## Roseburia intestinalis proteome under duloxetine, isosteviol and their combination, with pre-exposure growth stages (1 to 106 of 212)

Roseburia intestinalis, an anaerobic butyrate-producing gut bacterium, was grown in mGAM medium and, once in exponential growth, split into cultures exposed for four hours to solvent (0.2% DMSO), 50 µM duloxetine, 50 µM isosteviol, or both together. Duloxetine is a serotonin–noradrenaline reuptake inhibitor antidepressant, and isosteviol is a diterpenoid derived from steviol, the aglycone of stevia sweeteners. The two compounds together inhibit this species' growth more than either alone. Whole-cell samples taken at inoculation and at exponential growth before the split show how the proteome changes with growth stage.

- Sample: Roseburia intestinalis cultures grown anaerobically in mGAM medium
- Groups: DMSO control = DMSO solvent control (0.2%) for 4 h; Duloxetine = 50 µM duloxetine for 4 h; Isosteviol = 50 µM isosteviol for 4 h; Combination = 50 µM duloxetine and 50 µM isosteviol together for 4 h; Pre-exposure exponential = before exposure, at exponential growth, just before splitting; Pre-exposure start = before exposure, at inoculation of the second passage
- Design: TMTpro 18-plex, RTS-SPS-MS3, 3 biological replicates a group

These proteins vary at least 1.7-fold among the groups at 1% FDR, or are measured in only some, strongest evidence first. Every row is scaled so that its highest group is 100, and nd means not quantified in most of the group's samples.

- ROSINTL182_09541 (Peptidase C-terminal archaeal/bacterial domain-containing protein)	DMSO control = 38, Duloxetine = 54, Isosteviol = 51, Combination = 100, Pre-exposure exponential = 12, Pre-exposure start = 29
- ROSINTL182_05456 (ABC transporter, solute-binding protein)	DMSO control = 60, Duloxetine = 65, Isosteviol = 74, Combination = 100, Pre-exposure exponential = 20, Pre-exposure start = 40
- ROSINTL182_06103 (Inner membrane protein YeeR)	DMSO control = 73, Duloxetine = 82, Isosteviol = 83, Combination = 100, Pre-exposure exponential = 55, Pre-exposure start = 20
- ROSINTL182_05969 (Glycosyltransferase, group 2 family protein)	DMSO control = 100, Duloxetine = 37, Isosteviol = 87, Combination = 22, Pre-exposure exponential = 28, Pre-exposure start = 33
- pgmB (Beta-phosphoglucomutase)	DMSO control = 76, Duloxetine = 85, Isosteviol = 90, Combination = 100, Pre-exposure exponential = 23, Pre-exposure start = 46
- ROSINTL182_05448 (Alpha amylase, catalytic domain protein)	DMSO control = 64, Duloxetine = 81, Isosteviol = 77, Combination = 100, Pre-exposure exponential = 24, Pre-exposure start = 42
- ROSINTL182_05453 (Glycosyl hydrolase family 65, N-terminal domain protein)	DMSO control = 69, Duloxetine = 83, Isosteviol = 81, Combination = 100, Pre-exposure exponential = 27, Pre-exposure start = 47
- ROSINTL182_05454 (ABC transporter, permease protein)	DMSO control = 81, Duloxetine = 85, Isosteviol = 86, Combination = 100, Pre-exposure exponential = 29, Pre-exposure start = 51
- ROSINTL182_07292 (Putative dihydroxy-acid dehydratase)	DMSO control = 43, Duloxetine = 47, Isosteviol = 45, Combination = 46, Pre-exposure exponential = 100, Pre-exposure start = 29
- ROSINTL182_09542 (Uncharacterized protein)	DMSO control = 46, Duloxetine = 100, Isosteviol = 49, Combination = 91, Pre-exposure exponential = 30, Pre-exposure start = 47
- ROSINTL182_05451 (Glycosyl hydrolase family 65 central catalytic domain protein)	DMSO control = 75, Duloxetine = 89, Isosteviol = 84, Combination = 100, Pre-exposure exponential = 32, Pre-exposure start = 54
- ROSINTL182_05449 (Glycosyl hydrolase, family 31)	DMSO control = 78, Duloxetine = 88, Isosteviol = 88, Combination = 100, Pre-exposure exponential = 29, Pre-exposure start = 49
- hydG (Iron-only hydrogenase maturation rSAM protein HydG)	DMSO control = 96, Duloxetine = 100, Isosteviol = 97, Combination = 60, Pre-exposure exponential = 32, Pre-exposure start = 39
- ROSINTL182_06976 (FAD dependent oxidoreductase)	DMSO control = 28, Duloxetine = 31, Isosteviol = 31, Combination = 34, Pre-exposure exponential = 50, Pre-exposure start = 100
- ROSINTL182_08190 (ABC transporter, solute-binding protein)	DMSO control = 24, Duloxetine = 30, Isosteviol = 29, Combination = 37, Pre-exposure exponential = 47, Pre-exposure start = 100
- ROSINTL182_05455 (ABC transporter, permease protein)	DMSO control = 81, Duloxetine = 90, Isosteviol = 90, Combination = 100, Pre-exposure exponential = 34, Pre-exposure start = 56
- ROSINTL182_05536 (Adapter protein MecA 1)	DMSO control = 64, Duloxetine = 50, Isosteviol = 53, Combination = 52, Pre-exposure exponential = 100, Pre-exposure start = 19
- ROSINTL182_08416 (Putative iron-only hydrogenase system regulator)	DMSO control = 100, Duloxetine = 85, Isosteviol = 89, Combination = 47, Pre-exposure exponential = 31, Pre-exposure start = 44
- mgtE (Magnesium transporter MgtE)	DMSO control = 91, Duloxetine = 82, Isosteviol = 100, Combination = 75, Pre-exposure exponential = 32, Pre-exposure start = 36
- ROSINTL182_06975 (Pyridine nucleotide-disulfide oxidoreductase)	DMSO control = 31, Duloxetine = 36, Isosteviol = 37, Combination = 39, Pre-exposure exponential = 55, Pre-exposure start = 100
- ROSINTL182_08421 (Uncharacterized protein)	DMSO control = 98, Duloxetine = 95, Isosteviol = 100, Combination = 59, Pre-exposure exponential = 32, Pre-exposure start = 41
- ROSINTL182_05250 (Negative regulator of genetic competence (MecA))	DMSO control = 95, Duloxetine = 92, Isosteviol = 89, Combination = 82, Pre-exposure exponential = 100, Pre-exposure start = 35
- ROSINTL182_08199 (ABC transporter, solute-binding protein)	DMSO control = 36, Duloxetine = 35, Isosteviol = 39, Combination = 36, Pre-exposure exponential = 55, Pre-exposure start = 100
- ROSINTL182_07010 (Glycerol-3-phosphate responsive antiterminator)	DMSO control = 26, Duloxetine = 25, Isosteviol = 30, Combination = 31, Pre-exposure exponential = 52, Pre-exposure start = 100
- ROSINTL182_09125 (Uncharacterized protein)	DMSO control = 57, Duloxetine = 58, Isosteviol = 61, Combination = 64, Pre-exposure exponential = 100, Pre-exposure start = 34
- ROSINTL182_08727 (ABC transporter, solute-binding protein)	DMSO control = 38, Duloxetine = 43, Isosteviol = 41, Combination = 47, Pre-exposure exponential = 60, Pre-exposure start = 100
- ROSINTL182_07515 (Carbon starvation protein CstA)	DMSO control = 33, Duloxetine = 29, Isosteviol = 30, Combination = 30, Pre-exposure exponential = 47, Pre-exposure start = 100
- ROSINTL182_06956 (DEAD/DEAH box helicase)	DMSO control = 65, Duloxetine = 60, Isosteviol = 60, Combination = 58, Pre-exposure exponential = 100, Pre-exposure start = 34
- hydF (Hydrogenase maturation GTPase HydF)	DMSO control = 100, Duloxetine = 96, Isosteviol = 94, Combination = 62, Pre-exposure exponential = 39, Pre-exposure start = 50
- panC (Pantothenate synthetase)	DMSO control = 31, Duloxetine = 71, Isosteviol = 38, Combination = 100, Pre-exposure exponential = 34, Pre-exposure start = 53
- nifU (Fe-S iron-sulfur cluster assembly protein, NifU family)	DMSO control = 92, Duloxetine = 100, Isosteviol = 86, Combination = 77, Pre-exposure exponential = 44, Pre-exposure start = 37
- ROSINTL182_09371 (Glycosyl hydrolase, family 31)	DMSO control = 37, Duloxetine = 39, Isosteviol = 40, Combination = 38, Pre-exposure exponential = 60, Pre-exposure start = 100
- ROSINTL182_06369 (Histidine kinase)	DMSO control = 70, Duloxetine = 47, Isosteviol = 81, Combination = 46, Pre-exposure exponential = 64, Pre-exposure start = 100
- panB (3-methyl-2-oxobutanoate hydroxymethyltransferase)	DMSO control = 35, Duloxetine = 73, Isosteviol = 37, Combination = 100, Pre-exposure exponential = 35, Pre-exposure start = 57
- ROSINTL182_06109 (Uncharacterized protein)	DMSO control = 46, Duloxetine = 53, Isosteviol = 54, Combination = 61, Pre-exposure exponential = 33, Pre-exposure start = 100
- ROSINTL182_09126 (Uncharacterized protein)	DMSO control = 50, Duloxetine = 46, Isosteviol = 45, Combination = 42, Pre-exposure exponential = 100, Pre-exposure start = 39
- ROSINTL182_05153 (Fibronectin type III domain protein)	DMSO control = 86, Duloxetine = 84, Isosteviol = 87, Combination = 84, Pre-exposure exponential = 42, Pre-exposure start = 100
- ROSINTL182_06106 (Flagellar biosynthesis protein FlgM)	DMSO control = 36, Duloxetine = 48, Isosteviol = 40, Combination = 51, Pre-exposure exponential = 28, Pre-exposure start = 100
- ROSINTL182_08775 (ABC transporter, ATP-binding protein)	DMSO control = 100, Duloxetine = 63, Isosteviol = 66, Combination = 36, Pre-exposure exponential = 37, Pre-exposure start = 31
- ROSINTL182_09312 (Putative translation elongation factor G)	DMSO control = 32, Duloxetine = 42, Isosteviol = 35, Combination = 49, Pre-exposure exponential = 48, Pre-exposure start = 100
- ROSINTL182_07594 (Aminotransferase, class I/II)	DMSO control = 91, Duloxetine = 100, Isosteviol = 99, Combination = 96, Pre-exposure exponential = 59, Pre-exposure start = 36
- ROSINTL182_05608 (Flagellin)	DMSO control = 34, Duloxetine = 33, Isosteviol = 34, Combination = 34, Pre-exposure exponential = 48, Pre-exposure start = 100
- ROSINTL182_09128 (Prepilin peptidase dependent protein A)	DMSO control = 58, Duloxetine = 56, Isosteviol = 55, Combination = 66, Pre-exposure exponential = 100, Pre-exposure start = 38
- ROSINTL182_08514 (Uncharacterized protein)	DMSO control = 92, Duloxetine = 85, Isosteviol = 100, Combination = 78, Pre-exposure exponential = 44, Pre-exposure start = 48
- ROSINTL182_07600 (ABC transporter, solute-binding protein)	DMSO control = 34, Duloxetine = 35, Isosteviol = 38, Combination = 46, Pre-exposure exponential = 55, Pre-exposure start = 100
- ROSINTL182_09279 (Accessory gene regulator protein B)	DMSO control = 73, Duloxetine = 43, Isosteviol = 79, Combination = 44, Pre-exposure exponential = 73, Pre-exposure start = 100
- ROSINTL182_06590 (ABC transporter substrate binding protein)	DMSO control = 42, Duloxetine = 31, Isosteviol = 44, Combination = 47, Pre-exposure exponential = 100, Pre-exposure start = 39
- ROSINTL182_08140 (ABC transporter substrate-binding protein)	DMSO control = 26, Duloxetine = 27, Isosteviol = 29, Combination = 41, Pre-exposure exponential = 51, Pre-exposure start = 100
- phnD (Phosphate/phosphite/phosphonate ABC transporter, periplasmic binding protein)	DMSO control = 48, Duloxetine = 48, Isosteviol = 53, Combination = 61, Pre-exposure exponential = 100, Pre-exposure start = 65
- ROSINTL182_08139 (ABC transporter, solute-binding protein)	DMSO control = 29, Duloxetine = 32, Isosteviol = 33, Combination = 43, Pre-exposure exponential = 49, Pre-exposure start = 100
- ROSINTL182_09088 (Uncharacterized protein)	DMSO control = 52, Duloxetine = 92, Isosteviol = 56, Combination = 100, Pre-exposure exponential = 44, Pre-exposure start = 54
- ROSINTL182_06675 (ABC transporter, permease protein)	DMSO control = 86, Duloxetine = 85, Isosteviol = 100, Combination = 83, Pre-exposure exponential = 43, Pre-exposure start = 65
- dapF (Diaminopimelate epimerase)	DMSO control = 77, Duloxetine = 81, Isosteviol = 80, Combination = 78, Pre-exposure exponential = 50, Pre-exposure start = 100
- ROSINTL182_05621 (FliD_C domain-containing protein)	DMSO control = 70, Duloxetine = 64, Isosteviol = 64, Combination = 56, Pre-exposure exponential = 49, Pre-exposure start = 100
- flaG (FlaG protein)	DMSO control = 47, Duloxetine = 49, Isosteviol = 47, Combination = 52, Pre-exposure exponential = 62, Pre-exposure start = 100
- ROSINTL182_08825 (Alpha amylase, catalytic domain protein)	DMSO control = 64, Duloxetine = 96, Isosteviol = 76, Combination = 100, Pre-exposure exponential = 49, Pre-exposure start = 86
- ROSINTL182_06974 (4Fe-4S Mo/W bis-MGD-type domain-containing protein)	DMSO control = 23, Duloxetine = 28, Isosteviol = 29, Combination = 40, Pre-exposure exponential = 54, Pre-exposure start = 100
- ROSINTL182_06727 (TRAP transporter solute receptor, DctP family)	DMSO control = 40, Duloxetine = 44, Isosteviol = 45, Combination = 54, Pre-exposure exponential = 59, Pre-exposure start = 100
- ROSINTL182_07315 (ABC transporter, substrate-binding protein, family 5)	DMSO control = 50, Duloxetine = 40, Isosteviol = 52, Combination = 51, Pre-exposure exponential = 100, Pre-exposure start = 43
- ROSINTL182_06491 (Methyl-accepting chemotaxis protein signaling domain protein)	DMSO control = 61, Duloxetine = 52, Isosteviol = 62, Combination = 50, Pre-exposure exponential = 60, Pre-exposure start = 100
- araN (Arabinose-binding protein)	DMSO control = 37, Duloxetine = 45, Isosteviol = 45, Combination = 54, Pre-exposure exponential = 51, Pre-exposure start = 100
- ROSINTL182_07332 (ABC transporter, solute-binding protein)	DMSO control = 57, Duloxetine = 44, Isosteviol = 59, Combination = 54, Pre-exposure exponential = 73, Pre-exposure start = 100
- ROSINTL182_05737 (Trypsin)	DMSO control = 84, Duloxetine = 88, Isosteviol = 81, Combination = 90, Pre-exposure exponential = 45, Pre-exposure start = 100
- ROSINTL182_08763 (Alpha amylase, catalytic domain protein)	DMSO control = 46, Duloxetine = 63, Isosteviol = 50, Combination = 64, Pre-exposure exponential = 39, Pre-exposure start = 100
- raiA (Ribosome hibernation promoting factor)	DMSO control = 74, Duloxetine = 90, Isosteviol = 74, Combination = 100, Pre-exposure exponential = 53, Pre-exposure start = 85
- ROSINTL182_06382 (ABC transporter, solute-binding protein)	DMSO control = 41, Duloxetine = 42, Isosteviol = 47, Combination = 56, Pre-exposure exponential = 55, Pre-exposure start = 100
- ROSINTL182_06747 (Bacterial group 2 Ig-like protein)	DMSO control = 100, Duloxetine = 91, Isosteviol = 97, Combination = 91, Pre-exposure exponential = 52, Pre-exposure start = 96
- ROSINTL182_09130 (Uncharacterized protein)	DMSO control = 87, Duloxetine = 91, Isosteviol = 85, Combination = 88, Pre-exposure exponential = 100, Pre-exposure start = 47
- ROSINTL182_06677 (ABC transporter, solute-binding protein)	DMSO control = 73, Duloxetine = 71, Isosteviol = 88, Combination = 100, Pre-exposure exponential = 41, Pre-exposure start = 65
- ROSINTL182_06953 (Histidine kinase)	DMSO control = 100, Duloxetine = 77, Isosteviol = 78, Combination = 60, Pre-exposure exponential = 47, Pre-exposure start = 51
- ROSINTL182_07978 (Leucine Rich Repeat protein)	DMSO control = 93, Duloxetine = 81, Isosteviol = 100, Combination = 77, Pre-exposure exponential = 43, Pre-exposure start = 72
- ROSINTL182_06676 (ABC transporter, permease protein)	DMSO control = 98, Duloxetine = 96, Isosteviol = 100, Combination = 86, Pre-exposure exponential = 49, Pre-exposure start = 74
- ROSINTL182_06843 (UPF0145 protein ROSINTL182_06843)	DMSO control = 74, Duloxetine = 49, Isosteviol = 81, Combination = 46, Pre-exposure exponential = 86, Pre-exposure start = 100
- ROSINTL182_07874 (Cys/Met metabolism PLP-dependent enzyme)	DMSO control = 82, Duloxetine = 85, Isosteviol = 85, Combination = 84, Pre-exposure exponential = 52, Pre-exposure start = 100
- appB (Oligopeptide ABC transporter, permease protein AppB)	DMSO control = 100, Duloxetine = 98, Isosteviol = 94, Combination = 81, Pre-exposure exponential = 63, Pre-exposure start = 46
- ROSINTL182_08495 (RNA methyltransferase, TrmH family, group 3)	DMSO control = 100, Duloxetine = 89, Isosteviol = 97, Combination = 61, Pre-exposure exponential = 56, Pre-exposure start = 52
- ROSINTL182_05280 (VanW-like protein)	DMSO control = 95, Duloxetine = 77, Isosteviol = 100, Combination = 83, Pre-exposure exponential = 86, Pre-exposure start = 41
- pap (Polyphosphate:AMP phosphotransferase)	DMSO control = 54, Duloxetine = 56, Isosteviol = 55, Combination = 55, Pre-exposure exponential = 58, Pre-exposure start = 100
- ROSINTL182_08801 (Cysteine desulfurase)	DMSO control = 88, Duloxetine = 100, Isosteviol = 87, Combination = 73, Pre-exposure exponential = 46, Pre-exposure start = 44
- ROSINTL182_09433 (CLI_3235-class bacteriocin maturation radical SAM enzyme)	DMSO control = 49, Duloxetine = 69, Isosteviol = 49, Combination = 67, Pre-exposure exponential = 56, Pre-exposure start = 100
- ROSINTL182_08428 (Alcohol dehydrogenase, iron-dependent)	DMSO control = 56, Duloxetine = 85, Isosteviol = 60, Combination = 97, Pre-exposure exponential = 55, Pre-exposure start = 100
- ROSINTL182_08187 (Uncharacterized protein)	DMSO control = 44, Duloxetine = 60, Isosteviol = 49, Combination = 73, Pre-exposure exponential = 50, Pre-exposure start = 100
- ROSINTL182_06482 (Stage 0 sporulation protein A homolog)	DMSO control = 55, Duloxetine = 51, Isosteviol = 56, Combination = 54, Pre-exposure exponential = 55, Pre-exposure start = 100
- ROSINTL182_05264 (Cell envelope-like function transcriptional attenuator common domain protein)	DMSO control = 100, Duloxetine = 93, Isosteviol = 86, Combination = 87, Pre-exposure exponential = 54, Pre-exposure start = 61
- murE (UDP-N-acetylmuramoyl-L-alanyl-D-glutamate--2,6-diaminopimelate ligase)	DMSO control = 80, Duloxetine = 84, Isosteviol = 85, Combination = 87, Pre-exposure exponential = 55, Pre-exposure start = 100
- bspRIM (Cytosine-specific methyltransferase)	DMSO control = 97, Duloxetine = 93, Isosteviol = 96, Combination = 99, Pre-exposure exponential = 100, Pre-exposure start = 45
- atpD (ATP synthase subunit beta)	DMSO control = 100, Duloxetine = 69, Isosteviol = 85, Combination = 58, Pre-exposure exponential = 99, Pre-exposure start = 42
- atpG (ATP synthase gamma chain)	DMSO control = 95, Duloxetine = 67, Isosteviol = 77, Combination = 55, Pre-exposure exponential = 100, Pre-exposure start = 40
- ROSINTL182_07838 (Peptidase, U32 family)	DMSO control = 75, Duloxetine = 74, Isosteviol = 77, Combination = 77, Pre-exposure exponential = 100, Pre-exposure start = 52
- ROSINTL182_08808 (Transcriptional regulator, Rrf2 family)	DMSO control = 95, Duloxetine = 100, Isosteviol = 94, Combination = 74, Pre-exposure exponential = 69, Pre-exposure start = 49
- cysK (Cysteine synthase A)	DMSO control = 83, Duloxetine = 100, Isosteviol = 86, Combination = 73, Pre-exposure exponential = 46, Pre-exposure start = 48
- ROSINTL182_05457 (Transcriptional regulator, LacI family)	DMSO control = 87, Duloxetine = 89, Isosteviol = 97, Combination = 100, Pre-exposure exponential = 50, Pre-exposure start = 66
- ROSINTL182_09399 (Uncharacterized protein)	DMSO control = 61, Duloxetine = 100, Isosteviol = 61, Combination = 79, Pre-exposure exponential = 50, Pre-exposure start = 56
- ROSINTL182_06165 (Stage 0 sporulation protein A homolog)	DMSO control = 53, Duloxetine = 78, Isosteviol = 53, Combination = 100, Pre-exposure exponential = 48, Pre-exposure start = 60
- ROSINTL182_08085 (Aminotransferase, class V)	DMSO control = 87, Duloxetine = 100, Isosteviol = 91, Combination = 83, Pre-exposure exponential = 51, Pre-exposure start = 87
- hydE (Iron-only hydrogenase maturation rSAM protein HydE)	DMSO control = 92, Duloxetine = 100, Isosteviol = 89, Combination = 73, Pre-exposure exponential = 54, Pre-exposure start = 72
- ROSINTL182_06269 (EDD domain protein, DegV family)	DMSO control = 100, Duloxetine = 66, Isosteviol = 96, Combination = 47, Pre-exposure exponential = 67, Pre-exposure start = 60
- ROSINTL182_06424 (Flavodoxin-like domain-containing protein)	DMSO control = 72, Duloxetine = 96, Isosteviol = 76, Combination = 100, Pre-exposure exponential = 47, Pre-exposure start = 79
- ROSINTL182_05990 (Metallo-beta-lactamase domain protein)	DMSO control = 50, Duloxetine = 57, Isosteviol = 55, Combination = 59, Pre-exposure exponential = 55, Pre-exposure start = 100
- ROSINTL182_08884 (Uncharacterized protein)	DMSO control = 55, Duloxetine = 63, Isosteviol = 64, Combination = 86, Pre-exposure exponential = 64, Pre-exposure start = 100
- cysS (Cysteine--tRNA ligase)	DMSO control = 100, Duloxetine = 93, Isosteviol = 98, Combination = 63, Pre-exposure exponential = 57, Pre-exposure start = 54
- atpE (ATP synthase subunit c)	DMSO control = 82, Duloxetine = 51, Isosteviol = 63, Combination = 51, Pre-exposure exponential = 100, Pre-exposure start = 40
- ROSINTL182_07081 (O-acetylhomoserine aminocarboxypropyltransferase/cysteine synthase)	DMSO control = 86, Duloxetine = 100, Isosteviol = 88, Combination = 76, Pre-exposure exponential = 48, Pre-exposure start = 54
- ROSINTL182_09003 (Transcriptional regulator, GntR family)	DMSO control = 100, Duloxetine = 100, Isosteviol = 91, Combination = 91, Pre-exposure exponential = 65, Pre-exposure start = 55
- ROSINTL182_06798 (Glycosyl hydrolase family 3 N-terminal domain protein)	DMSO control = 93, Duloxetine = 97, Isosteviol = 100, Combination = 99, Pre-exposure exponential = 48, Pre-exposure start = 67
- ROSINTL182_06796 (Glycosyl hydrolase family 38 N-terminal domain protein)	DMSO control = 99, Duloxetine = 93, Isosteviol = 100, Combination = 88, Pre-exposure exponential = 47, Pre-exposure start = 66

Proteins encoded by a neighbouring alpha-glucan utilization cluster (alpha-amylase, glycosyl hydrolase families 31 and 65, beta-phosphoglucomutase and an ABC transporter with its solute-binding protein) are highest with the combination and lowest in the exponential pre-exposure samples. The hydrogenase maturation proteins HydG and HydF are lower with the combination than in the other treated cultures. Several ABC solute-binding proteins, the carbon starvation protein CstA and a glycerol-3-phosphate responsive antiterminator peak in cultures sampled right at inoculation, reflecting growth stage rather than treatment.